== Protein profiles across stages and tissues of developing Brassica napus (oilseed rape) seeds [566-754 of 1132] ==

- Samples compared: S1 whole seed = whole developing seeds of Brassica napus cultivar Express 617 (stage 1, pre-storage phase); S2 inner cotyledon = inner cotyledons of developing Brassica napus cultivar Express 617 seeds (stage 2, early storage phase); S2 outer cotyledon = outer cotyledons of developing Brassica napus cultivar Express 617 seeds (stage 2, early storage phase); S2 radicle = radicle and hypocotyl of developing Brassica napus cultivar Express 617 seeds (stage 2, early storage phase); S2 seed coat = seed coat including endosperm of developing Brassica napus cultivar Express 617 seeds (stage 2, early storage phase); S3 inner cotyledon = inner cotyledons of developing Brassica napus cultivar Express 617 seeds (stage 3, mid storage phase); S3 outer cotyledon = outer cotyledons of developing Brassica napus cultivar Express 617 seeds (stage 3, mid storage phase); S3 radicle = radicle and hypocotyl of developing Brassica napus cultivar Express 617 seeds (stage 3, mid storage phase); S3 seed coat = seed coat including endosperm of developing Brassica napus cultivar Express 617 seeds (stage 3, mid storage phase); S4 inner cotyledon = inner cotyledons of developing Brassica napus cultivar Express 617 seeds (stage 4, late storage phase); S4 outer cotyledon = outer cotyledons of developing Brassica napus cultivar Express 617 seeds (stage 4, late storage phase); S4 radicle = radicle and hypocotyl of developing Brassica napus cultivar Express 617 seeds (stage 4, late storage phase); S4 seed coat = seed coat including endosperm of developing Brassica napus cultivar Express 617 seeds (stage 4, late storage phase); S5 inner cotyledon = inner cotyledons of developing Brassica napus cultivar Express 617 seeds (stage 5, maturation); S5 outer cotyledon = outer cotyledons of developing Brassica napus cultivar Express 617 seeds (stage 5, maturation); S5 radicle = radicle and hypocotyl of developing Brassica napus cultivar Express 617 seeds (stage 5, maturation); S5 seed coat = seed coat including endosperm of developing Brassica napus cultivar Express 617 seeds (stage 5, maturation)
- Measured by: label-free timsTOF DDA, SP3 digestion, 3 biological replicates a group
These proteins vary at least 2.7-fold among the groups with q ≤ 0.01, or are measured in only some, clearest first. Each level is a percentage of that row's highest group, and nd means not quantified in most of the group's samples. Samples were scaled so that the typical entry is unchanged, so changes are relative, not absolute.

gene_or_accession	protein_name	S1 whole seed	S2 inner cotyledon	S2 outer cotyledon	S2 radicle	S2 seed coat	S3 inner cotyledon	S3 outer cotyledon	S3 radicle	S3 seed coat	S4 inner cotyledon	S4 outer cotyledon	S4 radicle	S4 seed coat	S5 inner cotyledon	S5 outer cotyledon	S5 radicle	S5 seed coat
A05p31990.1_BnaDAR	NP_001302737.1 glutamine synthetase cytosolic isozyme 1-3	100	39	36	19	71	28	32	15	75	41	25	47	74	81	81	89	75
A05p28330.1_BnaDAR	XP_013652606.1 glycerophosphodiester phosphodiesterase GDPDL5	100	nd	nd	nd	86	nd	nd	nd	78	nd	nd	nd	74	nd	nd	nd	6
A04p23450.1_BnaDAR		73	28	35	28	86	20	38	11	100	13	25	nd	82	34	16	nd	13
A07p21220.1_BnaDAR		59	26	32	35	17	56	37	40	20	100	56	48	8	32	16	14	13
A07p38840.1_BnaDAR	XP_009105931.1 probable cinnamyl alcohol dehydrogenase 1	100	16	21	37	69	43	28	35	76	47	31	39	86	19	9	13	38
A08p29350.1_BnaDAR		100	nd	nd	nd	65	nd	nd	nd	62	nd	nd	nd	44	nd	15	nd	13
A02p36030.1_BnaDAR		25	nd	nd	nd	14	nd	nd	nd	nd	nd	nd	nd	15	100	97	52	92
A04p22540.1_BnaDAR		78	91	93	99	65	77	87	83	63	84	100	81	64	26	24	43	31
A02p21160.1_BnaDAR		45	98	100	85	56	69	77	45	48	30	30	29	23	15	14	34	46
A10p05270.1_BnaDAR	XP_013723247.1 oxygen-evolving enhancer protein 2, chloroplastic	40	100	98	70	72	89	99	75	76	83	93	81	82	26	36	nd	22
A09p20120.1_BnaDAR	XP_009114017.1 protein ESSENTIAL FOR POTEXVIRUS ACCUMULATION 1	31	100	87	79	23	59	43	40	11	24	22	14	13	21	10	47	52
C06p44860.1_BnaDAR	XP_013592877.1 transmembrane protein 214-like	72	80	68	62	73	61	72	73	89	65	100	87	69	19	44	31	71
A03p12860.1_BnaDAR		40	79	100	68	43	70	66	69	39	55	40	67	18	76	55	81	36
A03p25890.1_BnaDAR	XP_009133805.1 probable pre-mRNA-splicing factor ATP-dependent RNA helicase DEAH3	90	91	100	64	77	82	69	53	79	24	34	28	66	14	nd	33	52
C06p26940.1_BnaDAR	XP_013750190.1 actin-related protein 7	95	100	87	80	75	80	89	94	79	59	41	51	60	17	16	39	27
C03p70550.1_BnaDAR	No Annotation	11	nd	nd	nd	nd	nd	nd	nd	nd	nd	nd	13	nd	100	86	49	94
A07p08930.1_BnaDAR		63	18	19	23	68	25	43	35	76	61	54	45	100	56	55	51	62
A01p20470.1_BnaDAR	XP_009145495.2 peroxisomal acyl-coenzyme A oxidase 1	100	31	29	20	84	29	25	28	95	33	30	25	95	29	66	18	74
A09p25440.1_BnaDAR	XP_009114485.1 ferredoxin--NADP reductase, root isozyme 1, chloroplastic	100	37	60	66	86	68	53	58	96	73	55	52	61	18	13	22	77
C02p02580.1_BnaDAR	XP_013620413.1 exportin-7-like isoform X1	67	14	13	19	82	20	20	23	100	29	18	25	86	25	nd	nd	42
A09p68330.1_BnaDAR	XP_013664862.1 basic 7S globulin	nd	nd	nd	6	nd	nd	nd	7	nd	nd	nd	14	nd	22	31	100	17
A03p25140.1_BnaDAR		12	nd	nd	nd	60	nd	nd	nd	57	nd	nd	nd	57	nd	nd	nd	100
A07p01680.1_BnaDAR		76	81	96	97	78	88	82	90	85	86	100	92	99	49	65	22	60
A07p25260.1_BnaDAR	XP_009104281.2 fasciclin-like arabinogalactan protein 10	41	28	22	28	100	15	23	23	95	nd	nd	nd	75	nd	nd	15	43
C03p64490.1_BnaDAR	XP_013630390.1 structural maintenance of chromosomes protein 2-1	14	88	100	53	nd	48	36	20	12	23	23	32	12	33	16	41	13
A09p26600.1_BnaDAR	XP_009114597.1 short-chain dehydrogenase/reductase SDRA	77	28	40	38	69	41	60	54	74	80	86	46	100	nd	23	16	64
A03p31400.1_BnaDAR	XP_009134464.1 nitrogen regulatory protein P-II homolog isoform X2	15	44	42	36	24	56	51	56	24	50	72	71	27	100	88	60	49
A06p08230.1_BnaDAR	XP_009148497.2 sterol 14-demethylase	40	66	68	100	39	72	84	86	50	62	54	88	20	nd	nd	nd	nd
A03p29090.1_BnaDAR	XP_009134203.1 FACT complex subunit SPT16	60	98	100	95	29	68	66	50	25	14	20	18	16	39	25	24	18
C07p24230.1_BnaDAR	XP_013686195.1 subtilisin-like protease SBT1.7	100	64	63	86	89	38	19	30	65	37	34	33	48	79	89	82	72
A07p26610.1_BnaDAR	XP_009104454.2 ADP,ATP carrier protein 1, chloroplastic	44	80	95	75	47	88	100	72	37	88	71	75	30	nd	26	16	nd
A06p11740.1_BnaDAR	XP_013641478.1 protein TOPLESS	78	85	96	100	61	74	83	88	70	49	33	41	25	16	29	14	37
A04p20530.1_BnaDAR	XP_009140756.1 protein argonaute 4	43	61	65	74	31	67	61	78	32	75	66	100	30	35	32	50	30
A10p12500.1_BnaDAR		30	99	100	99	47	97	99	85	51	94	100	57	45	nd	nd	nd	nd
C03p07300.1_BnaDAR	XP_022554353.1 probable alpha-mannosidase At5g13980	39	34	30	39	39	40	44	48	39	64	59	61	46	100	80	77	93
C04p16110.1_BnaDAR	XP_013637065.1 3-ketoacyl-CoA thiolase 2, peroxisomal	36	39	39	32	37	43	40	46	46	82	51	47	58	77	100	73	97
A10p26640.1_BnaDAR	XP_013711400.1 trafficking protein particle complex II-specific subunit 120 homolog	86	30	37	37	100	38	39	58	98	21	33	nd	84	nd	12	nd	20
A06p47790.1_BnaDAR	XP_022570423.1 ureidoglycolate hydrolase	50	24	22	36	72	37	36	52	76	34	23	66	74	64	64	68	100
A05p00410.1_BnaDAR	XP_009142526.1 kinesin-like protein KIN-14I	100	75	58	61	92	58	50	51	80	44	65	30	90	16	21	21	48
C01p28020.1_BnaDAR		100	nd	8	nd	85	nd	nd	nd	69	nd	nd	nd	22	nd	nd	nd	22
A01p21260.1_BnaDAR	XP_033136679.1 guanine nucleotide exchange factor SPIKE 1	11	62	48	74	21	86	48	100	20	42	29	31	27	nd	nd	nd	nd
A03p38220.1_BnaDAR	XP_033142301.1 chaperonin 60 subunit beta 2, chloroplastic isoform X2	17	100	87	64	17	69	69	21	29	35	14	nd	nd	33	16	15	23
C06p21380.1_BnaDAR	YP_005089932.1 psbA gene product	47	86	94	81	59	93	90	87	58	91	100	78	74	35	34	nd	29
A06p36470.1_BnaDAR	XP_009151110.1 ent-kaurene oxidase, chloroplastic	16	nd	13	62	35	28	22	83	46	58	51	100	33	13	25	74	28
C07p50960.1_BnaDAR	XP_022561574.1 tripeptidyl-peptidase 2-like	36	33	33	34	32	40	43	46	35	63	63	65	41	91	100	91	83
A01p06790.1_BnaDAR		91	82	85	83	91	89	100	68	79	35	50	71	80	nd	nd	14	34
C03p58880.1_BnaDAR	XP_013629365.1 SEC1 family transport protein SLY1	92	30	37	47	88	35	39	42	100	23	18	13	49	nd	26	21	21
A03p34920.1_BnaDAR	NP_001302620.1 glyoxysomal fatty acid beta-oxidation multifunctional protein MFP-a	53	23	19	14	63	25	25	26	52	34	28	17	62	82	92	70	100
C05p10680.1_BnaDAR	XP_013583723.1 glyoxylate/hydroxypyruvate reductase HPR3	98	26	9	24	79	9	25	30	87	18	33	32	100	nd	21	nd	53
A03p13520.1_BnaDAR		79	31	28	34	98	24	19	42	95	25	19	24	100	14	25	21	34
A02p39760.1_BnaDAR		84	34	30	54	85	34	34	79	82	45	41	98	98	57	62	97	100
A01p32010.1_BnaDAR		63	34	50	34	83	33	41	33	79	14	55	35	100	nd	nd	nd	nd
A05p34200.1_BnaDAR	No Annotation	nd	nd	nd	nd	nd	nd	nd	11	nd	nd	nd	69	nd	83	95	93	100
A06p41100.1_BnaDAR	XP_009151950.1 golgin candidate 6 isoform X2	100	61	64	74	68	77	86	83	78	83	56	90	82	90	83	10	71
A09p23570.1_BnaDAR	XP_009114224.1 protein VAC14 homolog	57	27	28	50	100	28	29	52	62	11	12	nd	69	nd	16	20	nd
A06p05000.1_BnaDAR		80	66	60	64	95	51	57	75	86	70	60	70	100	24	34	20	58
A08p35990.1_BnaDAR		98	67	63	57	100	72	45	76	84	53	32	27	83	16	14	nd	34
A06p04610.1_BnaDAR	XP_009147982.2 puromycin-sensitive aminopeptidase isoform X1	89	61	65	70	93	73	61	80	83	69	67	65	100	30	34	33	70
A05p05780.1_BnaDAR	XP_013748122.1 phosphomannomutase	100	55	47	63	84	30	39	32	84	13	24	30	53	nd	nd	20	14
C07p29190.1_BnaDAR	NP_001302502.1 senescence-specific cysteine protease SAG12-like precursor	100	nd	nd	nd	62	nd	nd	nd	61	nd	nd	nd	19	nd	nd	nd	10
A06p19640.1_BnaDAR	XP_013705074.1 aldehyde dehydrogenase family 2 member B4, mitochondrial	31	44	45	44	45	56	56	43	45	60	74	58	45	91	100	85	95
C09p67550.1_BnaDAR		57	73	70	54	37	64	59	42	50	31	10	27	35	41	38	37	100
A02p40820.1_BnaDAR	XP_009130097.2 BAHD acyltransferase DCR	70	91	100	75	35	75	60	49	13	12	16	nd	nd	nd	nd	nd	nd
A10p05100.1_BnaDAR	XP_009119063.1 ATP-dependent zinc metalloprotease FTSH 8, chloroplastic	25	52	63	60	53	85	75	60	61	74	100	43	59	nd	nd	nd	13
C09p72590.1_BnaDAR	XP_013611361.1 protein RNA-directed DNA methylation 3	12	51	72	100	nd	68	64	79	nd	13	nd	21	nd	nd	nd	nd	nd
A05p08990.1_BnaDAR	XP_033146981.1 S-adenosylmethionine synthase 3	96	88	77	77	87	83	81	83	96	69	88	83	100	30	68	27	66
A01p37820.1_BnaDAR	XP_009114784.1 myrosinase-binding protein 2-like	100	nd	nd	nd	43	nd	nd	nd	38	nd	nd	nd	10	nd	nd	nd	nd
A01p28710.1_BnaDAR	XP_013605170.1 dynamin-2B	78	78	94	74	89	54	60	53	95	73	55	49	100	16	31	17	67
A08p36830.1_BnaDAR		95	nd	nd	nd	100	nd	nd	nd	81	nd	nd	nd	28	nd	nd	nd	12
A02p30660.1_BnaDAR		100	61	45	74	68	51	33	63	58	26	33	24	29	nd	10	19	9
A08p07100.1_BnaDAR		86	nd	nd	nd	87	nd	nd	nd	100	nd	nd	nd	7	nd	nd	nd	nd
A09p64240.1_BnaDAR	XP_013732211.1 aspartic proteinase A1-like	49	37	34	30	52	45	41	44	52	81	58	72	62	96	100	78	92
A10p25890.1_BnaDAR	XP_013727180.1 diaminopimelate decarboxylase 2, chloroplastic	67	100	97	78	70	91	77	76	73	87	81	50	52	55	28	26	12
A06p30960.1_BnaDAR		70	87	100	54	56	73	51	62	47	38	34	19	7	21	nd	29	30
C06p50590.1_BnaDAR	XP_013591530.1 dolichyl-diphosphooligosaccharide--protein glycosyltransferase subunit 1A	86	53	56	82	85	48	49	78	79	56	57	71	81	14	13	33	100
A09p39960.1_BnaDAR	XP_013642073.1 UDP-glucose 6-dehydrogenase 1	100	nd	10	9	56	nd	nd	20	71	17	nd	nd	26	nd	nd	nd	nd
C09p75640.1_BnaDAR	XP_013583539.1 auxin transport protein BIG	89	29	53	39	92	57	20	36	100	26	30	7	99	19	32	24	52
A06p10670.1_BnaDAR	XP_013641426.1 valine--tRNA ligase, mitochondrial 1-like	60	66	50	79	95	71	61	62	98	27	28	61	100	17	32	27	43
C03p25500.1_BnaDAR	XP_013706905.1 ethanolamine-phosphate cytidylyltransferase-like	89	51	42	38	100	43	44	48	90	34	25	13	72	29	nd	25	50
A07p34230.1_BnaDAR	XP_009105314.1 ATP-dependent zinc metalloprotease FTSH 1, chloroplastic	52	86	87	89	69	100	97	83	69	87	77	63	89	26	32	nd	27
A09p14480.1_BnaDAR	XP_013661503.1 methionine gamma-lyase	12	60	61	53	20	100	92	80	17	47	34	21	13	nd	16	nd	30
A01p38350.1_BnaDAR	XP_009115281.1 phospholipase D alpha 2	71	33	37	44	77	33	39	36	69	40	26	34	73	100	93	80	71
A02p00620.1_BnaDAR		48	15	21	23	38	31	16	35	41	40	39	49	29	84	77	100	77
C04p07220.1_BnaDAR	XP_013693885.1 late seed maturation protein P8B6	nd	nd	nd	nd	nd	nd	nd	nd	nd	15	nd	11	nd	97	93	100	90
C09p11940.1_BnaDAR	XP_013609020.1 dehydrin Rab18-like	nd	nd	nd	nd	nd	nd	nd	nd	nd	11	nd	28	nd	85	52	59	100
A01p18340.1_BnaDAR	XP_013746915.1 napin-like	10	22	17	33	nd	33	51	68	15	41	64	100	22	91	81	48	38
C04p07330.1_BnaDAR	XP_013637280.1 chlorophyll a-b binding protein CP29.3, chloroplastic	25	74	100	61	55	77	68	67	43	85	92	98	59	nd	nd	nd	nd
C06p00950.1_BnaDAR	XP_013592515.1 aminoacylase-1	67	nd	nd	17	87	17	13	38	92	14	nd	nd	100	nd	nd	nd	40
A03p43000.1_BnaDAR		100	32	25	37	81	33	32	28	73	17	21	26	92	nd	nd	13	35
A01p34930.1_BnaDAR	XP_013641127.2 delta(24)-sterol reductase-like isoform X1	54	62	82	79	63	89	85	100	49	92	90	86	43	38	42	44	30
C08p40970.1_BnaDAR	XP_022563271.1 protein CELLULOSE SYNTHASE INTERACTIVE 1	78	33	19	24	97	18	18	33	100	26	12	12	60	nd	nd	nd	nd
A09p04350.1_BnaDAR	XP_013660774.1 acetyl-CoA acetyltransferase, cytosolic 1	53	76	75	73	60	94	74	100	62	94	88	95	59	27	35	23	22
C05p60210.1_BnaDAR	XP_013585743.1 callose synthase 9	64	43	44	57	100	43	28	47	80	22	16	25	40	nd	nd	nd	8
A06p30530.1_BnaDAR	XP_009150456.1 farnesylcysteine lyase	43	16	21	38	70	24	33	43	66	48	50	42	51	28	39	44	100
C03p66180.1_BnaDAR	XP_013621718.1 probable carboxylesterase 12	80	41	42	44	73	43	43	35	90	45	31	29	100	29	27	13	37
A07p16190.1_BnaDAR		nd	nd	nd	nd	nd	nd	nd	nd	nd	nd	nd	nd	5	nd	nd	nd	100
A07p06360.1_BnaDAR	XP_013652888.1 subtilisin-like protease SBT1.8	100	48	48	31	91	53	41	29	81	54	57	24	53	68	69	26	43
A02p01420.1_BnaDAR		99	66	57	91	65	79	59	100	63	57	58	44	52	17	16	28	27
C02p17030.1_BnaDAR	XP_013620914.1 trafficking protein particle complex II-specific subunit 130 homolog	88	44	34	43	100	41	33	48	89	38	19	nd	73	nd	nd	nd	nd
A01p36570.1_BnaDAR	XP_013642398.1 dihydropyrimidine dehydrogenase (NADP(+)), chloroplastic	56	26	26	34	63	39	26	21	79	71	55	60	88	100	100	93	66
A01p12050.1_BnaDAR		43	89	100	58	51	83	85	61	41	55	66	38	43	33	50	23	39
A01p16110.1_BnaDAR	XP_009138537.1 MA3 DOMAIN-CONTAINING TRANSLATION REGULATORY FACTOR 3	53	69	70	59	30	58	60	48	40	40	53	43	36	50	8	100	41
A10p20030.1_BnaDAR	XP_013667350.1 dolichyl-diphosphooligosaccharide--protein glycosyltransferase subunit STT3A	100	71	51	47	86	61	51	69	75	67	80	87	68	15	13	24	57
A03p41700.1_BnaDAR	XP_009135683.1 probable inactive serine/threonine-protein kinase fnkC isoform X2	nd	28	25	39	nd	66	57	49	nd	85	87	72	30	100	83	57	48
A08p00020.1_BnaDAR	No Annotation	89	46	24	31	92	32	17	30	100	11	nd	19	96	nd	nd	nd	12
A03p41430.1_BnaDAR		nd	nd	nd	nd	nd	nd	nd	nd	nd	14	nd	20	nd	91	100	81	63
A03p40220.1_BnaDAR	XP_013736515.1 late embryogenesis abundant protein D-29	nd	nd	nd	nd	nd	nd	nd	nd	nd	16	nd	55	nd	90	100	80	80
C09p73180.1_BnaDAR	XP_013606836.1 histone deacetylase HDT3	52	57	68	63	41	79	57	45	39	60	49	79	16	73	55	100	37
A09p32710.1_BnaDAR	XP_009114790.1 leucine-rich repeat receptor-like serine/threonine-protein kinase BAM1	9	nd	nd	18	28	nd	10	41	18	nd	nd	34	36	86	78	100	27
C03p43930.1_BnaDAR	XP_022565552.1 UDP-arabinopyranose mutase 3-like	60	42	58	28	100	15	30	16	92	20	11	11	27	25	17	33	54
A07p40540.1_BnaDAR	XP_013649945.1 mannose-1-phosphate guanyltransferase alpha-like isoform X1	89	34	35	32	100	35	35	38	79	43	25	36	90	15	15	25	36
C01p41180.1_BnaDAR	XP_013751427.1 plastidial pyruvate kinase 1, chloroplastic	26	89	89	79	40	100	96	84	39	92	92	78	35	42	40	33	34
A01p33150.1_BnaDAR		43	nd	nd	nd	71	nd	nd	nd	79	nd	nd	nd	100	nd	nd	nd	10
A04p16350.1_BnaDAR		nd	nd	nd	nd	nd	nd	nd	nd	nd	18	11	34	nd	100	100	93	74
C03p52540.1_BnaDAR	XP_013630066.1 late embryogenesis abundant protein D-34-like	nd	nd	nd	nd	nd	nd	nd	11	nd	18	9	39	nd	77	100	60	76
A10p13290.1_BnaDAR	XP_013611355.1 L-arabinokinase	14	95	65	64	45	92	76	74	46	100	57	51	31	nd	nd	nd	nd
A08p31890.1_BnaDAR	XP_013727304.1 probable splicing factor 3A subunit 1	76	83	44	34	100	70	54	29	81	60	50	41	74	22	14	27	26
C02p14610.1_BnaDAR	XP_013620571.1 calcium-transporting ATPase 8, plasma membrane-type	69	30	31	16	100	22	18	14	71	17	12	13	47	22	14	14	13
C08p51520.1_BnaDAR	No Annotation	nd	19	20	100	13	19	20	87	18	nd	12	12	nd	nd	nd	nd	nd
A03p01140.1_BnaDAR	XP_009130717.1 cell division control protein 48 homolog E	65	16	8	15	36	25	17	28	44	41	24	29	31	71	100	40	65
C06p07930.1_BnaDAR	No Annotation	100	nd	nd	nd	84	nd	nd	nd	14	nd	nd	nd	7	nd	nd	nd	nd
A01p10020.1_BnaDAR	XP_013723396.1 probable serine/threonine-protein kinase At4g35230	100	15	13	12	63	nd	nd	nd	66	nd	nd	nd	94	nd	nd	nd	nd
A10p30920.1_BnaDAR	XP_033137340.1 probable chalcone--flavonone isomerase 3	63	nd	nd	nd	63	22	nd	23	80	27	42	26	100	nd	12	nd	nd
A06p06880.1_BnaDAR		55	69	74	73	56	92	90	79	60	100	81	96	50	57	53	33	34
A06p11890.1_BnaDAR		17	77	78	54	51	99	100	54	54	83	71	45	89	33	32	nd	27
C08p53970.1_BnaDAR	XP_013722193.1 brefeldin A-inhibited guanine nucleotide-exchange protein 3 isoform X1	80	52	55	70	100	49	49	60	89	55	50	24	95	nd	nd	nd	20
C01p52600.1_BnaDAR	XP_013673168.1 probable mediator of RNA polymerase II transcription subunit 37c	34	42	44	49	43	58	60	49	51	67	71	77	57	96	96	78	100
A01p03250.1_BnaDAR	XP_009103156.1 monosaccharide-sensing protein 2	33	37	39	56	55	56	65	73	44	77	45	88	23	97	62	100	79
A07p05750.1_BnaDAR		49	44	42	65	75	72	56	78	64	93	100	96	85	53	53	23	65
A04p29280.1_BnaDAR	XP_009141729.3 AMP deaminase isoform X2	100	44	46	52	71	51	38	47	67	36	18	26	48	13	nd	33	31
A04p15170.1_BnaDAR	XP_013743493.1 dynamin-related protein 1A-like	75	85	77	77	92	85	67	81	100	61	46	56	93	44	31	20	58
A01p14590.1_BnaDAR	No Annotation	41	nd	nd	nd	45	11	nd	nd	76	21	11	12	64	13	13	31	100
A06p20640.1_BnaDAR		57	54	80	88	62	84	65	40	68	100	77	48	28	16	44	67	13
C09p11800.1_BnaDAR	XP_013652807.1 oxygen-evolving enhancer protein 1-1, chloroplastic-like isoform X2	46	77	81	68	61	91	82	74	61	85	100	78	64	26	24	nd	26
C04p37540.1_BnaDAR	No Annotation	46	92	100	78	35	66	83	65	42	38	25	18	48	54	33	15	36
A02p04180.1_BnaDAR		72	17	17	16	85	17	18	13	100	23	25	nd	47	nd	nd	nd	nd
A07p19270.1_BnaDAR	XP_009103714.1 osmotin-like protein	36	30	37	49	7	24	18	23	10	51	34	37	nd	48	100	92	29
C02p32730.1_BnaDAR	XP_013672299.1 eukaryotic translation initiation factor 5B-like	66	97	96	92	75	92	80	100	84	30	44	42	61	11	29	62	55
A02p18370.1_BnaDAR		100	nd	nd	nd	9	nd	nd	nd	8	nd	nd	nd	nd	nd	nd	nd	nd
A01p38320.1_BnaDAR	XP_009115247.2 methyl-CpG-binding domain-containing protein 11 isoform X1	20	68	61	71	37	70	58	68	33	93	95	97	40	65	97	89	100
A02p08340.1_BnaDAR		79	30	38	33	82	42	52	50	81	63	55	62	94	78	74	70	100
C04p02280.1_BnaDAR	XP_013691772.1 4-alpha-glucanotransferase DPE2 isoform X1	89	25	9	49	100	43	26	38	95	35	49	16	81	nd	nd	13	24
A06p03760.1_BnaDAR	XP_009147891.1 polyadenylate-binding protein 8	42	100	99	87	40	73	82	82	26	62	58	62	28	54	65	96	52
A06p15730.1_BnaDAR	XP_009149443.1 glutathione S-transferase DHAR1, mitochondrial	53	31	32	44	48	36	38	56	49	61	58	77	53	100	75	73	88
A02p03460.1_BnaDAR	XP_013649845.1 acetolactate synthase small subunit 1, chloroplastic	24	100	90	89	nd	100	57	39	nd	25	26	16	nd	nd	nd	nd	nd
A05p04130.1_BnaDAR	XP_013656005.1 inositol 1,3,4-trisphosphate 5/6-kinase 4	20	45	38	38	23	65	75	68	41	74	88	100	43	55	67	25	20
A03p29680.1_BnaDAR	XP_009134269.1 monocopper oxidase-like protein SKU5	33	87	100	54	59	85	73	75	56	77	46	35	64	81	37	22	45
A07p21180.1_BnaDAR	XP_009125225.2 CCR4-NOT transcription complex subunit 1 isoform X2	100	39	57	44	90	63	49	35	99	16	19	nd	75	nd	nd	nd	nd
C02p22990.1_BnaDAR	No Annotation	49	52	60	51	72	56	59	37	79	33	20	18	100	nd	nd	nd	nd
A07p33410.1_BnaDAR	XP_013649151.1 probable fructokinase-6, chloroplastic	24	81	100	71	36	93	99	83	44	87	93	58	29	65	64	22	42
A09p20720.1_BnaDAR	XP_013608574.1 ras GTPase-activating protein-binding protein 2-like	62	100	94	80	67	89	79	96	59	87	93	85	18	84	94	78	80
A01p34350.1_BnaDAR		42	100	86	54	46	69	69	32	44	26	35	17	40	nd	nd	19	nd
A07p32900.1_BnaDAR	XP_013722455.2 beta-hexosaminidase 3	45	nd	nd	nd	15	nd	nd	nd	39	10	nd	nd	39	15	14	13	100
A03p62660.1_BnaDAR	XP_013690070.1 V-type proton ATPase subunit H-like	100	40	37	34	85	44	31	33	85	30	35	35	73	11	21	44	32
A05p34290.1_BnaDAR	NP_566503.1 ARM repeat superfamily protein	41	38	31	51	28	40	33	42	21	58	50	53	32	98	84	100	60
A09p05840.1_BnaDAR	XP_009111699.1 phosphoglucan, water dikinase, chloroplastic	82	55	60	69	70	66	57	68	73	100	79	88	56	39	38	16	32
A01p10840.1_BnaDAR	NP_001288965.1 uncharacterized LOC103856855	14	56	55	85	39	89	100	76	30	76	70	65	59	nd	nd	nd	nd
A08p33790.1_BnaDAR	XP_013657776.1 alpha-glucan water dikinase 1, chloroplastic-like	100	nd	nd	nd	87	nd	nd	nd	53	nd	nd	nd	nd	nd	nd	12	nd
A09p26000.1_BnaDAR	XP_013613285.1 vesicle-fusing ATPase	89	63	55	56	77	59	53	61	80	54	40	37	100	34	34	22	47
A04p17130.1_BnaDAR	XP_013743605.1 glycine-rich domain-containing protein 1-like	nd	64	51	52	8	100	85	64	nd	52	36	nd	nd	nd	nd	nd	nd
A07p14510.1_BnaDAR	XP_013653383.1 UDP-glycosyltransferase 85A1-like	nd	nd	nd	nd	nd	nd	nd	nd	nd	43	35	17	nd	100	98	39	46
A01p30670.1_BnaDAR		96	63	66	76	96	83	67	98	83	100	99	72	83	29	28	34	80
A01p16360.1_BnaDAR	XP_009138864.2 fibronectin type III and SPRY domain-containing protein 1 isoform X1	24	43	63	57	31	57	59	65	32	70	98	68	56	62	100	70	61
C03p46640.1_BnaDAR	XP_013684807.1 protein ROOT HAIR DEFECTIVE 3-like	86	42	35	46	93	43	46	47	94	44	38	38	100	23	42	26	38
A02p15170.1_BnaDAR	XP_009103360.2 alpha-xylosidase 1	33	53	52	35	43	75	65	39	49	74	62	46	53	91	76	58	100
C04p53630.1_BnaDAR	XP_013743855.1 aspartate aminotransferase, cytoplasmic isozyme 2 isoform X2	62	nd	nd	nd	100	nd	nd	nd	87	nd	nd	nd	95	nd	nd	nd	13
C04p29680.1_BnaDAR	XP_013636458.1 puromycin-sensitive aminopeptidase isoform X1	75	70	59	75	77	61	76	90	81	59	42	57	100	18	25	30	61
A01p16890.1_BnaDAR	XP_009139370.1 mediator of RNA polymerase II transcription subunit 36a isoform X1	58	68	66	60	43	58	47	55	39	54	55	64	24	85	73	100	53
A05p39070.1_BnaDAR	XP_009146883.1 GDSL esterase/lipase At3g09930	nd	nd	nd	nd	nd	nd	nd	nd	nd	24	22	20	nd	100	65	46	15
A03p24660.1_BnaDAR	VDC80454.1 unnamed protein product	89	38	39	61	86	39	30	66	86	40	28	87	100	17	17	58	43
A06p04130.1_BnaDAR	XP_009147932.2 probable indole-3-pyruvate monooxygenase YUCCA10	49	62	68	60	42	52	58	59	34	39	50	60	44	83	98	100	32
A01p14970.1_BnaDAR	XP_009137305.1 MLP-like protein 328	28	nd	nd	14	23	nd	nd	9	13	nd	nd	nd	7	nd	nd	70	100
A05p15830.1_BnaDAR		47	91	100	68	55	76	71	50	50	61	54	59	40	45	21	47	19
A08p01100.1_BnaDAR	XP_009106920.1 proteasome adapter and scaffold protein ECM29 isoform X1	100	52	56	49	86	59	38	44	72	32	38	nd	53	13	36	33	58
A02p16440.1_BnaDAR		86	92	86	82	65	100	80	80	63	36	32	24	66	nd	nd	nd	nd
A07p34280.1_BnaDAR	XP_022571213.1 very-long-chain 3-oxoacyl-CoA reductase 1-like	41	54	61	55	35	61	69	57	37	100	66	64	29	70	52	27	35
BNapus_Darmor_BZH_scaffold_119p00170.1_B		20	72	67	74	29	68	65	82	40	46	73	93	35	66	85	100	89
A01p01400.1_BnaDAR	XP_013600752.1 formamidase-like	44	36	31	30	18	39	45	33	21	100	81	55	39	67	61	37	52
A08p31280.1_BnaDAR	XP_009110442.1 U-box domain-containing protein 35	nd	nd	nd	nd	nd	nd	nd	nd	nd	nd	nd	12	nd	71	65	47	100
A02p01070.1_BnaDAR		100	51	46	48	100	56	29	57	95	33	23	49	83	40	24	26	72
A04p17290.1_BnaDAR	XP_009140390.1 malate dehydrogenase 1, peroxisomal	45	20	20	26	43	28	21	44	40	35	26	32	51	62	100	76	61
A07p39910.1_BnaDAR	XP_013649686.1 enolase 1, chloroplastic	37	66	77	74	28	73	71	82	46	84	93	100	47	57	59	54	45
A05p31970.1_BnaDAR	XP_022543664.1 probable inactive receptor kinase RLK902	21	89	98	73	50	100	100	58	49	37	45	35	34	nd	nd	nd	nd
C09p65440.1_BnaDAR	XP_022565482.1 uncharacterized protein BNAC09G45170D	nd	nd	nd	16	20	nd	nd	16	12	nd	nd	25	nd	37	45	33	100
A03p04300.1_BnaDAR	XP_013680298.1 cellulose synthase A catalytic subunit 5	100	nd	nd	nd	90	nd	nd	nd	94	11	nd	nd	20	nd	nd	nd	nd
C04p41170.1_BnaDAR	XP_013631458.1 protein DJ-1 homolog A-like	44	nd	nd	nd	65	nd	nd	nd	62	nd	nd	nd	97	17	63	nd	100
A05p27010.1_BnaDAR	XP_009145459.2 isocitrate lyase	nd	nd	nd	nd	nd	nd	nd	nd	nd	nd	nd	nd	nd	21	51	23	100
A05p40450.1_BnaDAR	XP_009147028.1 heat shock protein 90-6, mitochondrial	59	65	54	48	46	39	34	38	42	22	29	28	33	96	62	95	100
C02p00660.1_BnaDAR		39	28	29	45	57	51	45	63	48	66	84	79	94	87	100	80	96